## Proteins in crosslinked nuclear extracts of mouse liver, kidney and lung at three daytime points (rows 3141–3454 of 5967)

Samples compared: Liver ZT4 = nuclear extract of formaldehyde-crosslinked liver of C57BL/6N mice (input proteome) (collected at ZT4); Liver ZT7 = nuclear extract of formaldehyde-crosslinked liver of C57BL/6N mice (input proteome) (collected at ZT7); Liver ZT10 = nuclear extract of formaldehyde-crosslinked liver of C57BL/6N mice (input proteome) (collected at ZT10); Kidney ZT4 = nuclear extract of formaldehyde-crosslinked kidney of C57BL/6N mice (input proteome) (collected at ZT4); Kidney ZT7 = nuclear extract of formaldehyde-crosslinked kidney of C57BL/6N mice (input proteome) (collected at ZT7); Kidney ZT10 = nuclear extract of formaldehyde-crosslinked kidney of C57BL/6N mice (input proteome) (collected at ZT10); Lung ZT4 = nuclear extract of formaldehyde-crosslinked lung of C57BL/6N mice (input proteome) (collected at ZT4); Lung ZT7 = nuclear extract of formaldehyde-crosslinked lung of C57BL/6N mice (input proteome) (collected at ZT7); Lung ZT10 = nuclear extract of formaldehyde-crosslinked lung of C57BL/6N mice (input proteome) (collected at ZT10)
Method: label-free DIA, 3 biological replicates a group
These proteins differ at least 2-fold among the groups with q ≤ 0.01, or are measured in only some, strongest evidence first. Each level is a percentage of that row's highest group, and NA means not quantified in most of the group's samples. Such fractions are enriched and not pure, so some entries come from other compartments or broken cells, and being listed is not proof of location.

gene,Liver ZT4,Liver ZT7,Liver ZT10,Kidney ZT4,Kidney ZT7,Kidney ZT10,Lung ZT4,Lung ZT7,Lung ZT10
Fam89b,28,19,35,37,67,23,100,81,76
Slc25a5,32,66,54,44,81,100,19,19,19
Nr1d1,67,100,66,15,28,31,NA,30,74
Map4k2,30,30,28,41,38,66,100,87,95
Chst14,36,NA,24,22,16,27,100,79,78
Slc22a5,NA,NA,NA,17,24,100,NA,NA,NA
Tpgs1,NA,27,20,100,86,56,71,50,69
Usp16,70,96,100,65,45,67,34,28,29
Wdr12,70,100,51,36,41,30,35,24,30
Snx18,37,46,41,67,98,89,87,87,100
Cpsf6,100,92,47,62,80,31,40,45,59
Esf1,72,100,46,47,71,19,30,30,27
Fam162a,100,50,70,84,58,77,45,46,29
Glrx5,76,32,81,100,79,67,35,38,20
Ppat,25,28,60,36,43,100,23,24,20
Mpdz,76,70,100,34,47,43,43,44,61
Rpl6,55,100,86,19,28,39,17,16,27
Wdr33,100,92,54,73,79,49,40,34,45
Pdcd11,61,100,74,21,48,34,24,14,35
Chp1,29,21,19,100,54,43,28,25,24
Mrps18a,69,60,100,82,68,78,23,NA,NA
Scarb1,84,60,100,NA,NA,NA,27,32,22
Gstm1,76,47,100,60,47,30,44,70,30
Dock7,24,26,23,21,28,51,78,65,100
Ccdc180,60,34,87,71,61,100,18,NA,NA
Timmdc1,81,20,100,22,22,34,15,NA,14
Stat3,80,95,84,36,36,46,99,95,100
Ik,100,92,59,76,88,42,41,32,51
Ttc4,18,22,25,33,28,28,13,17,100
Slc22a28,34,100,72,16,29,21,NA,NA,NA
Rps16,41,100,77,18,24,49,17,15,21
Mknk1,36,49,51,29,31,32,95,74,100
Mtfp1,72,36,100,23,39,35,NA,NA,NA
Slc33a1,30,62,58,23,38,100,23,17,26
Actr2,31,51,48,39,43,65,77,100,83
Ascc3,61,100,94,28,34,71,31,23,47
Vars1,66,85,100,16,24,35,40,37,51
Mcm7,46,46,51,NA,22,30,100,72,64
Pggt1b,44,41,53,33,27,100,69,77,48
Rab33b,29,36,33,64,46,56,95,100,97
Psme1,51,39,64,48,43,20,100,93,50
Atp6v0a1,19,21,33,37,55,100,84,85,84
Bcl7a,31,31,16,100,90,33,36,32,39
Mocos,39,62,100,13,18,31,17,23,19
Acadsb,32,35,66,40,46,100,29,31,22
Gsr,24,21,56,53,53,100,32,48,33
Ints6,100,80,54,31,47,35,34,28,44
Septin5,NA,26,14,15,21,21,90,100,94
Rrp12,54,86,100,26,37,26,24,20,51
Acadl,46,26,73,49,48,100,28,30,21
Rcn2,35,21,18,95,74,47,95,100,67
Sec23a,47,64,100,18,24,31,26,25,27
Impdh2,40,42,100,24,41,70,89,93,89
Mlf2,29,45,20,100,65,32,40,33,25
Serpina1b,38,40,32,100,47,21,74,83,47
Rpain,77,77,47,100,62,41,41,25,17
Zfpm1,100,82,90,NA,NA,NA,NA,16,NA
Pnn,94,100,44,64,81,35,34,33,46
Slc25a15,53,65,100,13,18,70,NA,NA,NA
Isyna1,NA,NA,NA,28,27,34,68,100,28
Pex10,34,50,54,34,56,100,11,NA,NA
Pym1,97,100,63,67,54,26,27,32,26
Q8VE95,54,30,67,100,75,93,33,40,64
Npr1,32,17,29,32,27,27,85,81,100
Emc3,74,100,92,81,60,68,36,33,37
Cfh,40,53,60,64,50,57,100,85,99
Tom1l1,49,42,86,24,34,35,73,84,100
Rps19,95,100,54,56,42,22,25,29,23
Anxa7,49,29,66,41,36,43,68,100,65
Fmnl2,28,37,32,46,33,48,96,88,100
Eif2b2,54,100,73,53,53,51,37,40,37
Sh3yl1,NA,NA,NA,NA,37,100,17,NA,NA
Tfip11,94,100,64,53,61,49,40,32,45
Prpf3,100,87,66,48,59,49,41,35,56
Sike1,26,28,15,100,44,28,50,58,51
Cdv3,97,71,100,62,39,23,62,72,67
Dennd4c,55,47,64,25,38,51,77,78,100
Tspo,NA,NA,NA,35,37,100,25,86,42
G3bp2,75,100,52,72,61,27,27,28,27
Stxbp5,19,19,38,NA,26,43,88,100,94
Yeats2,60,51,21,52,100,93,67,45,65
N4bp2l2,54,100,41,36,32,29,19,17,NA
Trp53i11,25,23,NA,33,25,35,63,86,100
Saraf,100,82,82,39,39,42,37,38,40
Ldah,81,94,100,29,25,61,33,44,35
Clcn5,NA,NA,17,20,28,100,19,22,21
Tfrc,NA,33,32,21,57,87,99,100,73
Rcc2,37,43,43,25,28,56,83,73,100
Aifm2,22,49,54,18,22,100,40,48,37
Rnf181,26,29,25,97,100,40,42,40,22
Lin37,23,26,32,23,25,15,100,54,56
Ube2v2,24,27,39,100,87,30,68,75,40
Dip2c,30,47,62,35,44,89,77,77,100
Rab7a,35,34,32,68,46,48,74,100,67
Slc2a9,52,86,100,19,NA,28,NA,NA,NA
Ubash3b,NA,NA,11,NA,18,18,62,79,100
Lman2l,41,18,39,57,45,100,64,56,41
Prmt5,26,30,48,37,33,100,59,48,40
Trappc12,32,48,42,41,51,73,98,97,100
Cfi,37,35,38,55,25,25,61,100,53
Atp6v0a4,NA,66,13,32,46,100,34,24,NA
Tmppe,25,21,26,35,40,100,47,59,51
Cxcl15,NA,NA,NA,NA,NA,NA,74,100,29
Mocs2,92,62,100,58,86,38,23,25,NA
Plxnc1,67,42,36,NA,NA,23,91,87,100
Ctsz,88,44,100,96,60,70,36,94,18
Zhx1,100,78,72,60,60,53,38,33,44
Arvcf,63,60,48,85,100,77,38,38,51
Card6,85,100,94,29,17,NA,NA,23,26
Dhodh,65,NA,40,100,88,51,26,35,27
Flnb,52,46,36,79,100,52,51,52,67
Nbeal1,NA,NA,27,24,26,70,67,81,100
Rab5a,47,31,28,32,24,56,71,100,75
Hsd3b3,54,66,100,14,16,32,NA,NA,NA
Atg7,43,48,100,15,15,42,68,66,50
Cideb,80,70,100,NA,20,41,NA,NA,NA
Frem1,46,100,56,14,36,44,55,40,71
Snx30,23,NA,38,53,68,61,97,100,75
Ei24,62,81,100,15,20,39,29,30,32
Egflam,NA,NA,NA,25,NA,36,71,87,100
Dicer1,65,87,100,34,31,44,35,35,47
Txnrd1,35,39,70,63,65,100,31,47,28
Fcgrt,72,41,53,100,84,67,32,42,22
Dcaf13,82,100,82,19,47,32,27,19,51
Vapa,100,74,82,39,40,32,65,65,66
Man2c1,28,25,55,20,27,100,51,67,56
Eprs1,63,67,100,22,32,45,31,30,36
Ppp2r1a,38,32,51,43,54,47,94,100,77
Oard1,55,67,64,100,71,90,36,43,31
Snrpd3,51,84,27,100,52,51,30,32,26
Stard8,36,19,NA,14,22,18,81,78,100
Acyp1,26,24,32,100,71,50,53,72,44
Serbp1,69,100,44,76,59,26,21,25,22
Tars3,71,100,87,20,26,65,30,24,23
Prex2,NA,NA,8,26,12,12,71,72,100
Rps6ka4,32,26,33,44,42,58,90,80,100
Pcnt,35,33,33,55,79,51,83,51,100
Steap3,38,41,63,NA,NA,18,88,71,100
Ccdc86,88,100,63,61,67,15,28,22,24
Stx2,50,49,44,60,40,37,87,100,96
Pld4,64,61,53,28,25,20,63,100,77
Lpgat1,53,63,100,10,11,34,33,31,31
Pomt2,60,100,67,NA,NA,77,NA,18,NA
Pfkm,14,24,38,34,39,100,66,30,36
Adsl,32,51,63,42,49,100,76,80,58
Hbs1l,69,81,100,28,34,41,34,32,29
Miox,15,NA,NA,100,74,88,NA,NA,NA
Pde4dip,64,63,69,76,100,79,27,34,36
Ncbp3,100,89,62,48,59,31,48,41,44
Fam13a,25,34,34,100,64,57,21,19,13
Gnai3,24,19,50,32,43,100,82,97,86
Pgp,35,41,67,61,75,62,75,100,55
Lmna,74,67,33,66,64,35,75,50,100
Ndufaf2,77,33,76,100,51,71,36,40,25
Ppil2,92,100,74,34,44,52,44,38,46
Rell1,29,40,36,53,28,30,88,100,81
Gabarapl2,35,23,31,92,59,33,88,100,56
Armh3,17,31,28,NA,30,100,59,58,45
Pgap1,40,54,67,24,22,100,15,25,20
Hnmt,40,34,79,78,71,59,70,100,41
Rtf2,80,100,57,41,43,34,24,34,43
Daglb,100,NA,NA,NA,NA,27,25,9,NA
Bacc1,34,24,33,100,62,36,57,65,59
Ndufb11,29,21,100,83,64,79,42,24,35
Tbcel,61,81,100,57,55,40,40,43,27
Rpl5,61,100,97,29,38,50,24,22,31
C4bpa,20,73,22,100,54,29,48,39,29
Spcs2,58,100,84,36,26,41,52,57,58
Ylpm1,77,100,38,70,90,48,36,29,42
Bin1,30,22,30,46,43,25,100,79,64
Srcin1,NA,NA,NA,100,96,100,25,35,38
Nol8,100,81,51,29,39,15,18,NA,19
Pde8a,29,82,28,61,47,100,59,69,44
Xrcc1,68,100,41,93,85,55,39,26,35
Tomm5,74,21,47,100,78,85,46,49,36
Trnt1,32,38,33,82,71,57,77,100,63
Gatc,41,36,24,100,88,59,22,24,17
Tiprl,36,35,34,78,65,53,75,100,53
Usp32,86,38,100,34,33,62,26,20,33
Nae1,26,21,51,35,43,81,87,100,56
Parp10,63,70,100,24,33,42,53,49,48
Abcc1,NA,NA,NA,33,30,100,62,78,81
Sart1,78,100,38,60,74,40,37,29,46
Ehd3,86,96,100,99,84,65,38,50,50
Col5a2,31,30,30,12,15,16,34,14,100
Srsf9,75,85,19,100,79,35,24,23,26
C9,NA,26,39,93,77,27,100,95,31
Hexim2,55,76,100,30,46,26,65,69,62
C3,46,43,100,22,23,52,71,74,76
Clasp2,33,42,38,46,44,63,75,79,100
Eif2s3y,NA,100,NA,NA,58,NA,26,9,NA
Prorp,42,39,62,52,54,100,NA,16,NA
Sema3f,NA,NA,NA,100,72,69,19,30,33
Pbld1,61,32,100,46,47,43,NA,NA,NA
Ptcd2,32,56,75,27,45,100,15,13,15
Map7,35,50,29,100,96,63,34,33,38
Plcg2,28,27,32,37,35,74,94,94,100
Ppme1,41,28,75,72,70,78,100,70,72
Ddx56,82,100,56,47,43,42,31,23,42
Gbp6,70,63,100,26,26,38,86,64,73
Urb1,11,19,12,NA,24,NA,100,NA,69
Trpc4,25,61,100,31,35,29,25,22,19
Tbx3,75,85,32,33,38,27,74,80,100
Rnps1,40,60,20,100,67,24,24,24,34
Akt2,52,47,100,17,24,30,37,39,42
Plxnd1,50,36,27,53,37,55,86,100,97
Fkbp10,NA,NA,NA,19,28,35,61,100,64
Afg2a,63,59,75,29,49,56,75,100,81
Bag4,100,99,54,69,64,49,28,29,24
Macrod1,83,35,100,39,40,34,50,50,35
Gas7,NA,NA,NA,NA,24,NA,93,99,100
Gmppb,44,55,95,38,30,62,66,100,58
Wdr73,97,95,98,100,82,94,56,55,27
Nln,46,25,78,44,66,100,47,85,45
Eif2a,71,97,100,35,40,62,35,32,32
Nvl,91,100,70,57,63,56,40,25,60
Ampd2,52,70,100,20,25,68,38,32,42
Mto1,13,26,23,45,40,100,NA,NA,NA
Znf451,94,83,66,100,85,59,NA,24,26
H2ax,55,67,23,100,73,43,59,62,74
Myh7,NA,NA,41,NA,NA,NA,100,4,8
Tuba8,29,25,26,16,16,19,100,99,85
Calcoco1,26,33,25,98,77,61,100,68,96
Fam110a,NA,NA,NA,19,32,NA,73,60,100
Cemip2,20,17,17,41,18,13,73,100,68
Tmem231,NA,NA,NA,45,35,59,67,100,82
Plekha1,NA,NA,NA,27,30,71,100,92,92
Mfap1a/Mfap1b,79,100,36,92,77,38,25,29,38
Ints8,54,100,71,22,37,75,26,27,49
Tbc1d14,24,20,39,88,55,100,38,NA,NA
Rpl35a,40,93,100,18,25,60,17,17,21
Taok1,45,54,47,35,42,45,92,81,100
Creld2,NA,19,NA,100,32,NA,42,38,NA
Alkbh7,40,NA,45,100,80,71,37,28,NA
Txnrd2,62,40,97,68,50,100,35,42,34
Mrpl51,35,NA,53,100,43,63,14,NA,29
Amfr,70,95,100,30,25,52,33,28,37
Top1,87,100,52,55,61,47,40,36,50
Tapbpl,99,65,74,46,29,NA,98,100,69
Slc30a9,NA,NA,49,NA,24,100,43,40,21
Rbp1,54,37,39,35,33,21,72,100,48
Q91Z58,66,100,39,37,36,23,51,57,58
Setd3,51,85,79,53,72,100,37,39,31
Ccar1,100,98,62,80,97,59,49,42,50
Uggt1,65,45,66,35,31,58,98,100,81
Noc2l,73,100,56,27,43,23,19,NA,25
Urm1,NA,39,NA,44,42,22,41,100,31
Leo1,52,100,19,71,57,26,20,20,23
Kti12,100,96,88,53,47,NA,25,36,23
Rpl18a,32,100,67,19,23,42,14,13,19
Wwox,36,25,35,53,39,100,36,41,38
Loxl3,NA,NA,NA,NA,14,NA,74,52,100
Cdc5l,98,100,51,61,80,45,46,34,51
Lrrc20,NA,NA,NA,NA,22,NA,93,100,51
Vezf1,37,35,35,70,89,67,100,76,93
Prkcd,17,17,17,26,33,58,88,88,100
Dctn2,34,38,29,100,81,45,90,90,99
Rrp8,83,100,26,32,81,NA,19,NA,56
Cds2,27,30,49,18,18,39,100,83,91
Cnksr1,NA,NA,NA,25,29,40,73,60,100
Irs1,98,100,97,35,39,45,53,53,61
Fam3a,28,25,NA,100,69,34,42,30,23
Notch1,70,80,33,39,23,20,94,100,91
Lrrfip1,65,58,44,48,33,27,95,100,89
Cntrl,100,7,46,37,51,12,NA,NA,71
Papln,NA,NA,NA,100,82,36,66,44,90
Ugt1a5,27,23,36,21,32,100,48,50,55
Dync1h1,22,26,35,37,50,73,72,71,100
Alkbh5,82,100,66,66,93,80,45,34,41
Ube2r2,16,20,37,54,94,26,100,67,56
Htra1,NA,NA,NA,100,73,26,74,66,95
Srp9,67,100,48,63,40,30,24,31,25
Commd6,20,47,23,100,68,26,33,35,17
Cpq,81,52,100,81,78,39,38,44,34
Rps12,94,100,59,60,47,28,33,34,26
Selenbp1,33,52,57,35,38,30,62,100,46
Abhd10,41,27,39,100,89,94,52,63,39
Itfg2,30,18,31,11,12,100,NA,17,NA
Ubxn4,80,100,98,99,69,34,40,42,45
Lmbrd2,NA,26,19,44,34,100,26,38,32
Mtch1,30,19,66,25,30,100,61,71,79
Dtd1,50,70,69,88,54,100,27,42,35
Nup37,54,100,44,39,41,55,28,24,33
Fbxo3,58,70,100,22,29,35,31,30,25
Safb,98,93,51,81,100,49,44,38,53
Utp4,43,100,67,24,47,50,NA,NA,35
Lnpk,74,34,82,32,26,43,96,100,95
Arap2,30,36,NA,43,34,37,77,87,100
G3bp1,58,76,47,100,83,32,28,27,25
Tlr3,NA,NA,NA,28,21,NA,97,100,74
Caprin1,87,89,81,100,79,30,37,37,35
Stard4,58,41,100,33,20,33,NA,NA,NA
Ces1c,33,25,26,100,29,41,41,77,50
Ctbp2,20,26,23,48,67,92,75,68,100
Vps13c,47,62,87,24,27,65,81,80,100
Pla2g6,49,78,100,38,28,46,19,18,34
Idnk,37,43,100,30,38,16,13,NA,NA
Mtmr9,27,56,53,42,47,100,65,72,90
Itprip,NA,NA,NA,25,33,65,100,91,76
Pbxip1,41,25,NA,83,62,60,100,77,89
Rad23a,31,24,56,100,77,49,86,55,59
Cars2,32,30,43,41,44,100,22,23,17
Lamc3,NA,NA,NA,15,49,25,45,30,100
Acin1,92,100,34,68,76,35,28,28,36
Prmt1,25,32,57,32,44,100,65,55,74
Ccdc91,29,27,27,100,91,64,68,63,50
Nudt18,NA,34,NA,29,21,50,90,100,56
Rps21,84,100,77,82,60,27,29,31,24
Dusp12,78,93,100,38,36,50,33,30,33
Prss3b,NA,NA,100,NA,15,NA,NA,NA,NA
Cobll1,75,70,62,100,90,74,38,41,48
Ephb4,NA,NA,24,NA,24,31,90,87,100
Tmed7,46,35,46,73,55,100,58,68,35
Abtb2,53,91,100,NA,23,35,NA,NA,33